Protein levels in human blood MAIT cells and conventional CD3+ and CD8+ T cells

Mucosal-associated invariant T (MAIT) cells are innate-like T cells that carry a semi-invariant TRAV1-2 (Vα7.2) T cell receptor. The receptor recognises vitamin B metabolites from bacteria and fungi, presented by the non-polymorphic molecule MR1. Here MAIT cells (CD3+, Vα7.2-high, CD161-high) were sorted from the blood of healthy adult volunteers. They are set against conventional T cells from the same donors that lack Vα7.2 and CD161, either all CD3+ cells or the CD8+ subset.

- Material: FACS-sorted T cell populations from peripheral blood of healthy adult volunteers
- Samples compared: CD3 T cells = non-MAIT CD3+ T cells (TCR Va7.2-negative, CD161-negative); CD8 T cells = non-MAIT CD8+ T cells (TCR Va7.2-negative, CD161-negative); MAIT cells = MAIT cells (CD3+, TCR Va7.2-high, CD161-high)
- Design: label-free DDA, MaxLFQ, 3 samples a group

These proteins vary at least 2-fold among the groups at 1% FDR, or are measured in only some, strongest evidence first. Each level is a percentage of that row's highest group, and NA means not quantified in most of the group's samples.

gene name	protein	CD3 T cells	CD8 T cells	MAIT cells
ACTN1	Alpha-actinin-1	98	100	2
CD8B/CD8B2	T-cell surface glycoprotein CD8 beta chain	38	100	10
GZMK	Granzyme K	9	12	100
COTL1	Coactosin-like protein	99	100	17
RGS10	Regulator of G-protein signaling 10	100	69	24
H1-0	Histone H1.0	100	58	12
GBP5	Guanylate-binding protein 5	28	21	100
FYB1	FYN-binding protein 1	91	100	32
SKAP1	Src kinase-associated phosphoprotein 1	100	61	28
GZMA	Granzyme A	16	28	100
GPRIN3	G protein-regulated inducer of neurite outgrowth 3	31	25	100
PRKCA	Protein kinase C alpha type	100	64	27
LDHB	L-lactate dehydrogenase B chain	100	97	37
GALM	Galactose mutarotase	49	31	100
GYG1	Glycogenin-1	23	23	100
MYO1F	Unconventional myosin-If	24	35	100
CD5	T-cell surface glycoprotein CD5	100	100	34
ABLIM1	Actin-binding LIM protein 1	100	88	34
MICOS13	MICOS complex subunit MIC13	72	36	100
CASP1	Caspase-1	38	32	100
YWHAH	14-3-3 protein eta	36	51	100
ACAA2	3-ketoacyl-CoA thiolase, mitochondrial	37	40	100
DBN1	Drebrin	33	100	81
NOSIP	Nitric oxide synthase-interacting protein	100	69	37
TPD52	Tumor protein D52	30	32	100
HYOU1	Hypoxia up-regulated protein 1	52	42	100
SERPINB6	Serpin B6	100	91	39
DDX24	ATP-dependent RNA helicase DDX24	85	100	43
AHCY	Adenosylhomocysteinase	75	100	43
RAB18	Ras-related protein Rab-18	42	39	100
SLC25A24	Mitochondrial adenyl nucleotide antiporter SLC25A24	63	41	100
LDLRAP1	Low density lipoprotein receptor adapter protein 1	100	92	41
S100A6	Protein S100-A6	41	61	100
SUMF2	Inactive C-alpha-formylglycine-generating enzyme 2	100	100	41
DDOST	Dolichyl-diphosphooligosaccharide--protein glycosyltransferase 48 kDa subunit	77	37	100
SDCBP	Syntenin-1	100	67	43
APOL3	Apolipoprotein L3	39	45	100
PNP	Purine nucleoside phosphorylase	43	46	100
OSTF1	Osteoclast-stimulating factor 1	42	46	100
ANXA5	Annexin A5	57	40	100
ANXA1	Annexin A1	57	36	100
STMN1	Stathmin	67	100	36
ACTA1	Actin, alpha skeletal muscle	30	100	53
EPPK1	Epiplakin	100	69	35
SH2D1A	SH2 domain-containing protein 1A	50	41	100
NIBAN1	Protein Niban 1	45	44	100
DGKA	Diacylglycerol kinase alpha	92	100	44
ATP2B4	Plasma membrane calcium-transporting ATPase 4	45	43	100
PRKAR1A	cAMP-dependent protein kinase type I-alpha regulatory subunit	100	93	45
LPCAT1	Lysophosphatidylcholine acyltransferase 1	63	31	100
ANXA2/ANXA2P2	Annexin A2	42	39	100
ALOX5AP	Arachidonate 5-lipoxygenase-activating protein	39	44	100
S100A4	Protein S100-A4	34	45	100
RRAS2	Ras-related protein R-Ras2	43	39	100
FKBP11	Peptidyl-prolyl cis-trans isomerase FKBP11	42	38	100
ADAM10	Disintegrin and metalloproteinase domain-containing protein 10	44	58	100
TMED10	Transmembrane emp24 domain-containing protein 10	58	43	100
NAAA	N-acylethanolamine-hydrolyzing acid amidase	95	100	48
IKZF3	Zinc finger protein Aiolos	69	100	41
SNRPE	Small nuclear ribonucleoprotein E	80	39	100
PRPS2	Ribose-phosphate pyrophosphokinase 2	100	48	40
STOM	Stomatin	37	52	100
HSPH1	Heat shock protein 105 kDa	90	100	48
SEC61B	Protein transport protein Sec61 subunit beta	49	59	100
RPL35A	Large ribosomal subunit protein eL33	56	100	38
ADA2	Adenosine deaminase 2	45	40	100
GSR	Glutathione reductase, mitochondrial	62	50	100
IGKC	Immunoglobulin kappa constant	37	73	100
CHMP7	Charged multivesicular body protein 7	100	86	44
SSR1	Translocon-associated protein subunit alpha	55	49	100
CD8A	T-cell surface glycoprotein CD8 alpha chain	43	100	64
NEK7	Serine/threonine-protein kinase Nek7	75	39	100
DENND4C	DENN domain-containing protein 4C	51	40	100
CDS2	Phosphatidate cytidylyltransferase 2	53	100	49
S100A11	Protein S100-A11	60	44	100
BSG	Basigin	52	46	100
SSBP1	Single-stranded DNA-binding protein, mitochondrial	100	47	97
B2M	Beta-2-microglobulin	49	100	87
RAB1A	Ras-related protein Rab-1A	60	48	100
ERGIC1	Endoplasmic reticulum-Golgi intermediate compartment protein 1	47	49	100
EHD1	EH domain-containing protein 1	57	48	100
GMPPB	Mannose-1-phosphate guanylyltransferase catalytic subunit beta	51	48	100
IGHG1	Immunoglobulin heavy constant gamma 1	47	51	100

The cytotoxic granule proteases granzyme K and granzyme A peak in MAIT cells, as do GBP5 and caspase-1, in line with their effector-memory, innate-like character. CD8 beta chain is highest in conventional CD8+ cells and low in MAIT cells, which mostly carry CD8αα. Alpha-actinin-1, LDHB and CD5 are lower in MAIT cells, but because the conventional populations include many naive cells while MAIT cells are mostly memory cells, some differences reflect differentiation state rather than MAIT identity.